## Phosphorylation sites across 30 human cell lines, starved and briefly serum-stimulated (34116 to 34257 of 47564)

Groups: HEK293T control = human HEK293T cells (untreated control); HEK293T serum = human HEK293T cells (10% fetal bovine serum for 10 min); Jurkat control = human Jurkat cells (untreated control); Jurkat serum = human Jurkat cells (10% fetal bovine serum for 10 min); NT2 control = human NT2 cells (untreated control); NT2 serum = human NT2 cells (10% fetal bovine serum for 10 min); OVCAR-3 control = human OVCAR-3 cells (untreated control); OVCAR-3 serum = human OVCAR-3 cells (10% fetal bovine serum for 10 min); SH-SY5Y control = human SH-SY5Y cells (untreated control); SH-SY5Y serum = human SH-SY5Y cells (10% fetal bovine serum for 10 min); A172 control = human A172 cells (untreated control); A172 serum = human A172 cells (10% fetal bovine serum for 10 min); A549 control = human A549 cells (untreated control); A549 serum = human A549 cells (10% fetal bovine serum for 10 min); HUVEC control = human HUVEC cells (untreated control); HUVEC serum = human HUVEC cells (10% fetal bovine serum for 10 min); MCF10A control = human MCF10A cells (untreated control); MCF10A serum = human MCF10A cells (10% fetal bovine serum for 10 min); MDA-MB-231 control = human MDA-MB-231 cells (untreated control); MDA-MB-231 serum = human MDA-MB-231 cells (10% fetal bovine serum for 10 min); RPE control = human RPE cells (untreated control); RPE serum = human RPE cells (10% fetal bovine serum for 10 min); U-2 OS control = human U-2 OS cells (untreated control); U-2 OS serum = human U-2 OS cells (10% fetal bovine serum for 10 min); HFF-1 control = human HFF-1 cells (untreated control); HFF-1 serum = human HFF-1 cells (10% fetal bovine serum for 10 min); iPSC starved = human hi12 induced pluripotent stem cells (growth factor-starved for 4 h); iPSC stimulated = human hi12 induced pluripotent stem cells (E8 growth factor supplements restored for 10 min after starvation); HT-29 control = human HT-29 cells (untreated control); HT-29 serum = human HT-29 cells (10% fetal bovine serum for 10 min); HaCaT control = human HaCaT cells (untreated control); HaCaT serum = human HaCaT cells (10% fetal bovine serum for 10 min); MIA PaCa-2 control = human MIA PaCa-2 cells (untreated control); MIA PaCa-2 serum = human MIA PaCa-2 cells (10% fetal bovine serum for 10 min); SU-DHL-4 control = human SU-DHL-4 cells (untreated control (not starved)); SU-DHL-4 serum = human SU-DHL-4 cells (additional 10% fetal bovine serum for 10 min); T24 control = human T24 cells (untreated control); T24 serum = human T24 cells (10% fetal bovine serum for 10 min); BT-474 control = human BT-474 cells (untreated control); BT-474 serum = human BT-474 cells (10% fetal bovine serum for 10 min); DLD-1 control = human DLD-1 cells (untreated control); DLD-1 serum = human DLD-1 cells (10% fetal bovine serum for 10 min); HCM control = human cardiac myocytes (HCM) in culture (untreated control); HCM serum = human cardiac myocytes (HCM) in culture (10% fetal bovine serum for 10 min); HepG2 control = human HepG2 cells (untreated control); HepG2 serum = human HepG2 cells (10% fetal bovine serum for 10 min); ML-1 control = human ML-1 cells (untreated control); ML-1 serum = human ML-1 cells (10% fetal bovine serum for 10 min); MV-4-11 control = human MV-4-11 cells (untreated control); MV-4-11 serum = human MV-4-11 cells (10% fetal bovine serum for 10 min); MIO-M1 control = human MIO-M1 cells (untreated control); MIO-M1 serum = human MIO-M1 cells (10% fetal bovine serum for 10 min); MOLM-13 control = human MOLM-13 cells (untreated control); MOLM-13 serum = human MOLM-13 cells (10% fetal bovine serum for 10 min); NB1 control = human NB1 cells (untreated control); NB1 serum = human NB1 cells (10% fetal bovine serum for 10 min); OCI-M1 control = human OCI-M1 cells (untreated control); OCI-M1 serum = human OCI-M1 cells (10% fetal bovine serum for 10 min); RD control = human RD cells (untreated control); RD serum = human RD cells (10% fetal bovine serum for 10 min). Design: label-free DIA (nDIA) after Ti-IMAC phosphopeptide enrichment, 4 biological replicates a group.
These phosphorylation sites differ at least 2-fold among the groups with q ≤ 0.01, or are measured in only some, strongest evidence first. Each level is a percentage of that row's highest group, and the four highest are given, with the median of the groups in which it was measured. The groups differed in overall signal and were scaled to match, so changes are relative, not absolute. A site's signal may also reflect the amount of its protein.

| gene | residue | accession | protein | levels |
| --- | --- | --- | --- | --- |
| DPH2 | S7 | Q9BQC3 | 2-(3-amino-3-carboxypropyl)histidine synthase subunit 2 | Jurkat control (100), Jurkat serum (98), OVCAR-3 serum (40), OVCAR-3 control (1) |
| AK3 | S37 | Q9UIJ7 | GTP:AMP phosphotransferase AK3, mitochondrial | OCI-M1 serum (100), OCI-M1 control (98), HUVEC serum (28), MCF10A control (22), median of 8 (8) |
| ANK1 | Y1386 | P16157 | Ankyrin-1 | HFF-1 serum (100), HFF-1 control (23), HCM serum (3), HCM control (1) |
| FRYL | S1484 | O94915 | Protein furry homolog-like | SU-DHL-4 serum (100), SU-DHL-4 control (87), SH-SY5Y control (9), SH-SY5Y serum (2) |
| VCP | S457 | P55072 | Transitional endoplasmic reticulum ATPase | HepG2 serum (100), HepG2 control (99), NB1 control (19), NB1 serum (19), median of 6 (19) |
| ARHGAP42 | S753 | A6NI28 | Rho GTPase-activating protein 42 | RD control (100), RD serum (70), ML-1 control (47), HFF-1 control (28), median of 8 (21) |
| CASKIN1 | S1034 | Q8WXD9 | Caskin-1 | NB1 control (100), HEK293T control (50), NB1 serum (44), HEK293T serum (33), median of 10 (10) |
| RPL22 | S66 | P35268 | Large ribosomal subunit protein eL22 | OCI-M1 control (100), OVCAR-3 serum (96), OCI-M1 serum (85), OVCAR-3 control (59), median of 12 (33) |
| PMS2 | S403 | P54278 | Mismatch repair endonuclease PMS2 | SU-DHL-4 control (100), SU-DHL-4 serum (69), HaCaT control (10), HaCaT serum (7) |
| SIPA1L1 | S1181 | O43166 | Signal-induced proliferation-associated 1-like protein 1 | HFF-1 control (100), MCF10A control (50), HaCaT control (37), DLD-1 serum (32), median of 10 (20) |
| DBF4 | S538 | Q9UBU7 | Protein DBF4 homolog A | iPSC stimulated (100), Jurkat serum (57), OCI-M1 control (48), OCI-M1 serum (46), median of 6 (46) |
| L3MBTL2 | T66 | Q969R5 | Lethal(3)malignant brain tumor-like protein 2 | HUVEC serum (100), iPSC stimulated (78), HUVEC control (63), MOLM-13 control (43), median of 12 (34) |
| NACA | S585 | E9PAV3 | Nascent polypeptide-associated complex subunit alpha, muscle-specific form | RD serum (100), RD control (90), NB1 control (12), NB1 serum (12) |
| INVS | S1030 | Q9Y283 | Inversin | MIO-M1 control (100), HepG2 serum (97), ML-1 control (95), ML-1 serum (83), median of 14 (22) |
| PLEKHG1 | Y1042 | Q9ULL1 | Pleckstrin homology domain-containing family G member 1 | OVCAR-3 serum (100), U-2 OS control (87), U-2 OS serum (51), OVCAR-3 control (17), median of 8 (6) |
| SARG | S513 | Q9BW04 | Specifically androgen-regulated gene protein | MCF10A serum (100), MCF10A control (74), HT-29 serum (63), OVCAR-3 serum (35), median of 10 (14) |
| ONECUT2 | S259 | O95948 | One cut domain family member 2 | MV-4-11 serum (100), MV-4-11 control (87), Jurkat serum (79), Jurkat control (61), median of 8 (32) |
| BCR | S461 | P11274 | Breakpoint cluster region protein | OVCAR-3 control (100), ML-1 serum (38), RPE serum (36), ML-1 control (4), median of 6 (4) |
| ANLN | S417 | Q9NQW6 | Anillin | MDA-MB-231 serum (100), T24 control (92), RD control (84), HaCaT control (82), median of 22 (37) |
| DZIP3 | S648 | Q86Y13 | E3 ubiquitin-protein ligase DZIP3 | U-2 OS control (100), RPE serum (27), U-2 OS serum (4), RPE control (1) |
| TRIM28 | S697 | Q13263 | Transcription intermediary factor 1-beta | OCI-M1 control (100), iPSC starved (74), Jurkat serum (73), Jurkat control (69), median of 14 (31) |
| MKRN2 | S233 | Q9H000 | E3 ubiquitin-protein ligase makorin-2 | SU-DHL-4 control (100), SU-DHL-4 serum (74), MOLM-13 serum (47), MOLM-13 control (43), median of 10 (17) |
| ZNF524 | S11 | Q96C55 | Zinc finger protein 524 | MV-4-11 serum (100), MV-4-11 control (56), DLD-1 serum (37), DLD-1 control (18), median of 10 (13) |
| AHDC1 | T1052 | Q5TGY3 | Transcription factor Gibbin | MIO-M1 control (100), MIO-M1 serum (76), SH-SY5Y serum (62), SH-SY5Y control (50), median of 14 (26) |
| NUMA1 | S198 | Q14980 | Nuclear mitotic apparatus protein 1 | MOLM-13 serum (100), MIO-M1 control (65), SH-SY5Y control (51), SU-DHL-4 control (41), median of 10 (13) |
| SCN9A | S449 | Q15858 | Sodium channel protein type 9 subunit alpha | RD serum (100), RD control (90), NB1 control (15), NB1 serum (14), median of 6 (14) |
| TBC1D10B | S633 | Q4KMP7 | TBC1 domain family member 10B | HFF-1 serum (100), HFF-1 control (51), ML-1 serum (38), MIO-M1 serum (36), median of 16 (9) |
| MCM10 | S488 | Q7L590 | Protein MCM10 homolog | U-2 OS serum (100), HEK293T serum (30), HEK293T control (4), U-2 OS control (<1) |
| ELK4 | S425 | P28324 | ETS domain-containing protein Elk-4 | MCF10A serum (100), MV-4-11 serum (40), MIA PaCa-2 serum (36), RPE serum (35), median of 14 (15) |
| DOCK2 | T135 | Q92608 | Dedicator of cytokinesis protein 2 | SU-DHL-4 control (100), SU-DHL-4 serum (50), MOLM-13 serum (39), OCI-M1 control (38), median of 8 (38) |
| BDH1 | S65 | Q02338 | D-beta-hydroxybutyrate dehydrogenase, mitochondrial | HT-29 serum (100), HT-29 control (1) |
| EIF4B | S263 | P23588 | Eukaryotic translation initiation factor 4B | SU-DHL-4 serum (100), SU-DHL-4 control (80), OVCAR-3 control (66), OVCAR-3 serum (58), median of 10 (45) |
| TNIK | S795 | Q9UKE5 | TRAF2 and NCK-interacting protein kinase | A549 control (100), A549 serum (71), OVCAR-3 serum (30), OVCAR-3 control (26), median of 10 (16) |
| HDLBP | T271 | Q00341 | Vigilin | SU-DHL-4 control (100), SU-DHL-4 serum (87), A549 serum (5), A549 control (<1) |
| MYCT1 | S135 | Q8N699 | Myc target protein 1 | HUVEC control (100), HUVEC serum (81), HCM control (12), HCM serum (9) |
| DOCK5 | T1786 | Q9H7D0 | Dedicator of cytokinesis protein 5 | HaCaT serum (100), MCF10A serum (97), NB1 control (68), NB1 serum (51), median of 12 (12) |
| FAM83H | S759 | Q6ZRV2 | Protein FAM83H | HaCaT control (100), BT-474 serum (78), HaCaT serum (43), OVCAR-3 serum (42), median of 8 (36) |
| SEC16A | S559 | O15027 | Protein transport protein Sec16A | NB1 serum (100), NB1 control (93), A172 serum (63), MCF10A serum (59), median of 16 (20) |
| KLC4 | S519 | Q9NSK0 | Kinesin light chain 4 | T24 control (100), T24 serum (86), SU-DHL-4 control (70), SU-DHL-4 serum (69), median of 10 (39) |
| CEP170 | S933 | Q5SW79 | Centrosomal protein of 170 kDa | A172 serum (100), OCI-M1 serum (65), OCI-M1 control (65), iPSC stimulated (62), median of 10 (36) |
| RAD17 | S71 | O75943 | Cell cycle checkpoint protein RAD17 | SU-DHL-4 control (100), SU-DHL-4 serum (68), MOLM-13 control (29), MOLM-13 serum (3) |
| RBM5 | S576 | P52756 | RNA-binding protein 5 | MDA-MB-231 serum (100), MOLM-13 serum (92), SU-DHL-4 control (85), MOLM-13 control (73), median of 6 (73) |
| FSD1 | S133 | Q9BTV5 | Fibronectin type III and SPRY domain-containing protein 1 | SH-SY5Y control (100), SH-SY5Y serum (56), HEK293T control (43), HEK293T serum (31), median of 10 (21) |
| MDFI | S135 | Q99750 | MyoD family inhibitor | HUVEC serum (100), HUVEC control (5), U-2 OS serum (3), U-2 OS control (<1) |
| OTULINL | S16 | Q9NUU6 | Inactive ubiquitin thioesterase OTULINL | MV-4-11 control (100), MV-4-11 serum (100), iPSC stimulated (55), NT2 serum (36), median of 12 (15) |
| GNL3L | S279 | Q9NVN8 | Guanine nucleotide-binding protein-like 3-like protein | MOLM-13 control (100), MOLM-13 serum (55), Jurkat serum (35), Jurkat control (19), median of 6 (19) |
| ZYX | S13 | Q15942 | Zyxin | HCM control (100), HCM serum (<1) |
| ANK2 | S3075 | Q01484 | Ankyrin-2 | NB1 serum (100), NB1 control (24), OVCAR-3 control (9), OVCAR-3 serum (9) |
| ABR | Y49 | Q12979 | Active breakpoint cluster region-related protein | SU-DHL-4 control (100), SU-DHL-4 serum (69), RPE control (5), A549 control (4), median of 6 (4) |
| UBR4 | S4157 | Q5T4S7 | E3 ubiquitin-protein ligase UBR4 | OCI-M1 control (100), OCI-M1 serum (69), MV-4-11 serum (6), MV-4-11 control (3) |
| RIPOR1 | S334 | Q6ZS17 | Rho family-interacting cell polarization regulator 1 | T24 serum (100), HFF-1 serum (99), HFF-1 control (71), MIO-M1 serum (67), median of 12 (31) |
| HORMAD1 | S242 | Q86X24 | HORMA domain-containing protein 1 | MV-4-11 serum (100), NB1 control (88), MV-4-11 control (87), NB1 serum (63), median of 10 (47) |
| KATNA1 | T81 | O75449 | Katanin p60 ATPase-containing subunit A1 | Jurkat control (100), Jurkat serum (92), OVCAR-3 control (4), OVCAR-3 serum (1) |
| PRR11 | T311 | Q96HE9 | Proline-rich protein 11 | BT-474 serum (100), BT-474 control (99), OVCAR-3 serum (61), OVCAR-3 control (58), median of 10 (21) |
| CWC25 | S410 | Q9NXE8 | Pre-mRNA-splicing factor CWC25 homolog | BT-474 serum (100), DLD-1 control (54), DLD-1 serum (41), BT-474 control (2) |
| RTN4 | S114 | Q9NQC3 | Reticulon-4 | NT2 control (100), NT2 serum (<1) |
| REL | S3 | Q04864 | Proto-oncogene c-Rel | MCF10A serum (100), SU-DHL-4 serum (30), SU-DHL-4 control (29), MCF10A control (4) |
| MKI67 | S130 | P46013 | Proliferation marker protein Ki-67 | T24 serum (100), T24 control (2) |
| NCOA4 | S530 | Q13772 | Nuclear receptor coactivator 4 | HepG2 serum (100), HCM control (95), HepG2 control (34), HCM serum (3) |
| NFATC1 | Y709 | O95644 | Nuclear factor of activated T-cells, cytoplasmic 1 | SU-DHL-4 serum (100), SU-DHL-4 control (60), MV-4-11 serum (9), MV-4-11 control (9), median of 6 (9) |
| DOCK4 | T1797 | Q8N1I0 | Dedicator of cytokinesis protein 4 | SH-SY5Y serum (100), NB1 control (32), HEK293T control (29), NB1 serum (15), median of 6 (15) |
| TMEM63B | S111 | Q5T3F8 | Mechanosensitive cation channel TMEM63B | A172 serum (100), U-2 OS serum (83), A172 control (54), RPE serum (32), median of 8 (13) |
| TEX2 | S119 | Q8IWB9 | Testis-expressed protein 2 | MCF10A serum (100), NB1 control (46), NB1 serum (27), HFF-1 serum (9), median of 6 (9) |
| MAPT | S579 | P10636 | Microtubule-associated protein tau | NB1 control (100), NB1 serum (30), SH-SY5Y control (22), HEK293T control (19), median of 10 (12) |
| ZNF469 | S2270 | Q96JG9 | Zinc finger protein 469 | MV-4-11 control (100), MV-4-11 serum (89), HUVEC serum (69), HUVEC control (62), median of 10 (42) |
| HCFC1 | T408 | P51610 | Host cell factor 1 | DLD-1 serum (100), A172 control (77), DLD-1 control (3), A172 serum (1) |
| TRIO | S1900 | O75962 | Triple functional domain protein | NB1 control (100), RPE control (54), SH-SY5Y control (50), OVCAR-3 serum (49), median of 10 (30) |
| DENND4A | S755 | Q7Z401 | C-myc promoter-binding protein | SU-DHL-4 control (100), MV-4-11 serum (70), MOLM-13 serum (58), U-2 OS serum (56), median of 12 (25) |
| CROCC | S1575 | Q5TZA2 | Rootletin | HUVEC control (100), HUVEC serum (79), iPSC starved (42), HFF-1 control (38), median of 10 (19) |
| HIVEP1 | S1143 | P15822 | Zinc finger protein 40 | A172 serum (100), OVCAR-3 control (76), SH-SY5Y serum (24), OVCAR-3 serum (21), median of 6 (21) |
| NLK | S522 | Q9UBE8 | Serine/threonine-protein kinase NLK | iPSC stimulated (100), RD control (87), iPSC starved (73), OCI-M1 serum (48), median of 22 (18) |
| MPP3 | S310 | Q13368 | MAGUK p55 subfamily member 3 | MIO-M1 control (100), T24 control (54), MDA-MB-231 serum (54), MIO-M1 serum (24), median of 10 (16) |
| XRCC1 | S140 | P18887 | DNA repair protein XRCC1 | MOLM-13 serum (100), Jurkat serum (75), OCI-M1 control (64), Jurkat control (63), median of 14 (30) |
| EPPK1 | T4776 | P58107 | Epiplakin | HT-29 serum (100), T24 control (81), HT-29 control (73), T24 serum (52), median of 6 (52) |
| AHDC1 | S18 | Q5TGY3 | Transcription factor Gibbin | RPE serum (100), ML-1 serum (77), HCM serum (50), RD serum (40), median of 12 (13) |
| AHNAK2 | S3838 | Q8IVF2 | Protein AHNAK2 | MCF10A serum (100), MCF10A control (27), HaCaT serum (23), RPE serum (8), median of 8 (7) |
| BEND3 | S93 | Q5T5X7 | BEN domain-containing protein 3 | SU-DHL-4 control (100), NT2 control (85), SU-DHL-4 serum (67), SH-SY5Y control (40), median of 12 (21) |
| ZMPSTE24 | S298 | O75844 | CAAX prenyl protease 1 homolog | Jurkat control (100), OVCAR-3 control (53), MIA PaCa-2 control (49), OVCAR-3 serum (41), median of 14 (28) |
| SYTL1 | S159 | Q8IYJ3 | Synaptotagmin-like protein 1 | MOLM-13 serum (100), MOLM-13 control (63), BT-474 control (52), HaCaT control (38), median of 16 (17) |
| KIAA1755 | S463 | Q5JYT7 | Uncharacterized protein KIAA1755 | HCM control (100), HCM serum (89), SH-SY5Y serum (16), SH-SY5Y control (<1) |
| ZC3HAV1 | T363 | Q7Z2W4 | Zinc finger CCCH-type antiviral protein 1 | HCM control (100), HCM serum (40), DLD-1 serum (5), DLD-1 control (3) |
| FOSL2 | S308 | P15408 | Fos-related antigen 2 | MCF10A control (100), HUVEC control (41), BT-474 serum (15), MCF10A serum (8), median of 6 (8) |
| TFAM | T122 | Q00059 | Transcription factor A, mitochondrial | OCI-M1 control (100), HepG2 serum (86), OCI-M1 serum (85), iPSC starved (76), median of 14 (37) |
| CNOT1 | S322 | A5YKK6 | CCR4-NOT transcription complex subunit 1 | NT2 control (100), NT2 serum (95), MOLM-13 serum (14), MOLM-13 control (1) |
| ARFGAP2 | S273 | Q8N6H7 | ADP-ribosylation factor GTPase-activating protein 2 | RPE control (100), RPE serum (51), A172 control (48), A172 serum (31), median of 6 (31) |
| CBX4 | S415 | O00257 | E3 SUMO-protein ligase CBX4 | RD control (100), RD serum (91), MV-4-11 control (40), HCM serum (6), median of 6 (6) |
| G3BP1 | S47 | Q13283 | Ras GTPase-activating protein-binding protein 1 | HUVEC control (100), NB1 control (97), HUVEC serum (83), NB1 serum (79), median of 32 (39) |
| CLK3 | S135 | P49761 | Dual specificity protein kinase CLK3 | Jurkat serum (100), SU-DHL-4 serum (94), Jurkat control (94), SU-DHL-4 control (76), median of 22 (22) |
| PABPC1 | Y297 | P11940 | Polyadenylate-binding protein 1 | MOLM-13 serum (100), MOLM-13 control (70), MV-4-11 serum (63), OCI-M1 control (55), median of 10 (41) |
| CPS1 | S1431 | P31327 | Carbamoyl-phosphate synthase [ammonia], mitochondrial | A549 control (100), A549 serum (78), HepG2 control (9), HepG2 serum (6) |
| CEP170B | S888 | Q9Y4F5 | Centrosomal protein of 170 kDa protein B | T24 serum (100), OVCAR-3 control (79), T24 control (75), MIO-M1 serum (30), median of 8 (9) |
| RGL3 | S508 | Q3MIN7 | Ral guanine nucleotide dissociation stimulator-like 3 | ML-1 serum (100), BT-474 serum (89), ML-1 control (73), BT-474 control (37), median of 8 (23) |
| PTPN13 | S1259 | Q12923 | Tyrosine-protein phosphatase non-receptor type 13 | HaCaT serum (100), HaCaT control (<1) |
| BAIAP2 | T348 | Q9UQB8 | BAR/IMD domain-containing adapter protein 2 | OVCAR-3 control (100), OVCAR-3 serum (59), ML-1 serum (12), U-2 OS serum (6), median of 6 (6) |
| SP140L | S203 | Q9H930 | Nuclear body protein SP140-like protein | RD serum (100), T24 control (70), OCI-M1 serum (68), OCI-M1 control (66), median of 20 (18) |
| LARP1 | S270 | Q6PKG0 | La-related protein 1 | MIO-M1 serum (100), DLD-1 serum (43), BT-474 serum (43), BT-474 control (42), median of 14 (20) |
| BIN2 | T478 | Q9UBW5 | Bridging integrator 2 | MOLM-13 control (100), MV-4-11 serum (92), MOLM-13 serum (85), OCI-M1 serum (79), median of 8 (78) |
| HTT | S417 | P42858 | Huntingtin | iPSC starved (100), iPSC stimulated (1) |
| LDHB | T75 | P07195 | L-lactate dehydrogenase B chain | MCF10A control (100), MCF10A serum (67), NT2 serum (26), OCI-M1 control (22), median of 16 (10) |
| IQSEC2 | S246 | Q5JU85 | IQ motif and SEC7 domain-containing protein 2 | NT2 serum (100), NT2 control (97), iPSC starved (88), iPSC stimulated (64), median of 10 (20) |
| STEAP3 | T470 | Q658P3 | Metalloreductase STEAP3 | MIO-M1 serum (100), HCM serum (64), MCF10A serum (51), HCM control (39), median of 10 (12) |
| MCOLN1 | S557 | Q9GZU1 | Mucolipin-1 | ML-1 control (100), MIO-M1 control (49), MV-4-11 serum (41), MV-4-11 control (39), median of 10 (35) |
| COL17A1 | S148 | Q9UMD9 | Collagen alpha-1(XVII) chain | HT-29 serum (100), HT-29 control (92), MCF10A control (83), HaCaT control (70), median of 10 (26) |
| DYNC1H1 | Y2426 | Q14204 | Cytoplasmic dynein 1 heavy chain 1 | NT2 serum (100), HT-29 control (79), iPSC starved (49), ML-1 control (49), median of 12 (31) |
| HIVEP1 | S157 | P15822 | Zinc finger protein 40 | Jurkat serum (100), SU-DHL-4 serum (68), Jurkat control (38), SU-DHL-4 control (32), median of 12 (27) |
| PRRC1 | S239 | Q96M27 | Protein PRRC1 | DLD-1 control (100), MIO-M1 serum (91), BT-474 control (68), HT-29 control (53), median of 16 (20) |
| SRRM2 | S1474 | Q9UQ35 | Serine/arginine repetitive matrix protein 2 | MIA PaCa-2 control (100), MIA PaCa-2 serum (92), Jurkat control (56), Jurkat serum (32), median of 6 (32) |
| DSG2 | T736 | Q14126 | Desmoglein-2 | HaCaT control (100), HaCaT serum (90), DLD-1 control (5), DLD-1 serum (4) |
| PEAK1 | S1230 | Q9H792 | Inactive tyrosine-protein kinase PEAK1 | HFF-1 control (100), HCM control (37), HT-29 serum (10), HT-29 control (7), median of 6 (7) |
| VIM | T426 | P08670 | Vimentin | MIO-M1 serum (100), MIO-M1 control (89), HCM control (69), HFF-1 serum (64), median of 10 (7) |
| NACA | S802 | E9PAV3 | Nascent polypeptide-associated complex subunit alpha, muscle-specific form | RD control (100), RD serum (98), NB1 control (18), NB1 serum (8) |
| UBE4B | S350 | O95155 | Ubiquitin conjugation factor E4 B | RD control (100), RD serum (<1) |
| PHC2 | S591 | Q8IXK0 | Polyhomeotic-like protein 2 | HEK293T serum (100), HEK293T control (97), MDA-MB-231 serum (93), MDA-MB-231 control (75), median of 14 (42) |
| MAP1A | S612 | P78559 | Microtubule-associated protein 1A | Jurkat control (100), Jurkat serum (<1) |
| MPHOSPH8 | S316 | Q99549 | M-phase phosphoprotein 8 | OCI-M1 serum (100), U-2 OS control (34), MCF10A serum (28), SH-SY5Y serum (21), median of 10 (16) |
| LENG1 | S8 | Q96BZ8 | Leukocyte receptor cluster member 1 | T24 control (100), BT-474 control (98), BT-474 serum (86), A549 control (85), median of 22 (53) |
| GRAP2 | S187 | O75791 | GRB2-related adapter protein 2 | Jurkat serum (100), Jurkat control (75), OCI-M1 control (11), OCI-M1 serum (10) |
| INCENP | S218 | Q9NQS7 | Inner centromere protein | HaCaT serum (100), HaCaT control (1) |
| MYO9A | S1438 | B2RTY4 | Unconventional myosin-IXa | T24 control (100), T24 serum (72), OVCAR-3 control (28), RD control (25), median of 12 (15) |
| TAF4B | S252 | Q92750 | Transcription initiation factor TFIID subunit 4B | iPSC stimulated (100), iPSC starved (96), OCI-M1 control (59), OCI-M1 serum (56), median of 18 (24) |
| ZBTB49 | S178 | Q6ZSB9 | Zinc finger and BTB domain-containing protein 49 | SH-SY5Y control (100), SH-SY5Y serum (75), iPSC stimulated (61), SU-DHL-4 control (59), median of 44 (14) |
| ITPRID2 | S354 | P28290 | Protein ITPRID2 | HepG2 control (100), MDA-MB-231 control (37), RD control (23), HepG2 serum (3), median of 6 (3) |
| EGFR | S1104 | P00533 | Epidermal growth factor receptor | OVCAR-3 control (100), OVCAR-3 serum (55), T24 control (35), A549 serum (34), median of 16 (15) |
| COBLL1 | S448 | Q53SF7 | Cordon-bleu protein-like 1 | MCF10A control (100), MCF10A serum (<1) |
| IRAG2 | S399 | Q12912 | Inositol 1,4,5-triphosphate receptor associated 2 | SU-DHL-4 control (100), SU-DHL-4 serum (29), MOLM-13 control (<1), MOLM-13 serum (<1) |
| CDT1 | T406 | Q9H211 | DNA replication factor Cdt1 | Jurkat control (100), Jurkat serum (94), MV-4-11 serum (29), MV-4-11 control (28), median of 8 (14) |
| PLCG2 | Y753 | P16885 | 1-phosphatidylinositol 4,5-bisphosphate phosphodiesterase gamma-2 | SU-DHL-4 control (100), SU-DHL-4 serum (78), MV-4-11 control (6), MV-4-11 serum (6), median of 6 (6) |
| ZNF7 | S397 | P17097 | Zinc finger protein 7 | OCI-M1 control (100), MOLM-13 control (72), iPSC stimulated (71), BT-474 serum (66), median of 16 (55) |
| LARP1B | S361 | Q659C4 | La-related protein 1B | MCF10A serum (100), MCF10A control (2) |
| ACIN1 | S384 | Q9UKV3 | Apoptotic chromatin condensation inducer in the nucleus | HEK293T control (100), SH-SY5Y control (64), NT2 control (58), A549 control (52), median of 14 (26) |
| HDAC9 | S184 | Q9UKV0 | Histone deacetylase 9 | MIA PaCa-2 control (100), MIO-M1 serum (77), MOLM-13 control (30), MIO-M1 control (27), median of 10 (25) |
| NOP2 | S36 | P46087 | 28S rRNA (cytosine(4447)-C(5))-methyltransferase | A549 control (100), SU-DHL-4 serum (70), SU-DHL-4 control (58), OCI-M1 serum (52), median of 28 (21) |
| MECP2 | S274 | P51608 | Methyl-CpG-binding protein 2 | T24 serum (100), SU-DHL-4 control (84), HCM serum (76), MIO-M1 control (69), median of 22 (29) |
| FBXL19 | S471 | Q6PCT2 | F-box/LRR-repeat protein 19 | MOLM-13 serum (100), MOLM-13 control (92), OCI-M1 control (57), OCI-M1 serum (57), median of 18 (21) |
| KIAA1328 | S273 | Q86T90 | Protein hinderin | T24 control (100), MIO-M1 serum (94), BT-474 control (87), T24 serum (57), median of 42 (17) |
| NFIC | S337 | P08651 | Nuclear factor 1 C-type | A549 control (100), MCF10A serum (75), A549 serum (74), MCF10A control (35), median of 28 (16) |
| NOSIP | S135 | Q9Y314 | Nitric oxide synthase-interacting protein | ML-1 serum (100), ML-1 control (89), DLD-1 control (62), MCF10A control (50), median of 8 (34) |
| KIZ | S165 | Q2M2Z5 | Centrosomal protein kizuna | HCM serum (100), HCM control (87), HEK293T control (52), HEK293T serum (41), median of 10 (39) |
| ARAP2 | S147 | Q8WZ64 | Arf-GAP with Rho-GAP domain, ANK repeat and PH domain-containing protein 2 | U-2 OS serum (100), U-2 OS control (91), A172 control (24), MCF10A control (24), median of 12 (20) |
| SPTAN1 | Y1020 | Q13813 | Spectrin alpha chain, non-erythrocytic 1 | HCM control (100), HCM serum (47), RD control (21), RD serum (13), median of 6 (13) |
| SETD5 | T1267 | Q9C0A6 | Histone-lysine N-methyltransferase SETD5 | HT-29 serum (100), HaCaT serum (99), HaCaT control (85), HT-29 control (67), median of 16 (22) |
| PDLIM5 | S76 | Q96HC4 | PDZ and LIM domain protein 5 | HT-29 serum (100), HT-29 control (94), MCF10A control (53), HUVEC control (50), median of 24 (21) |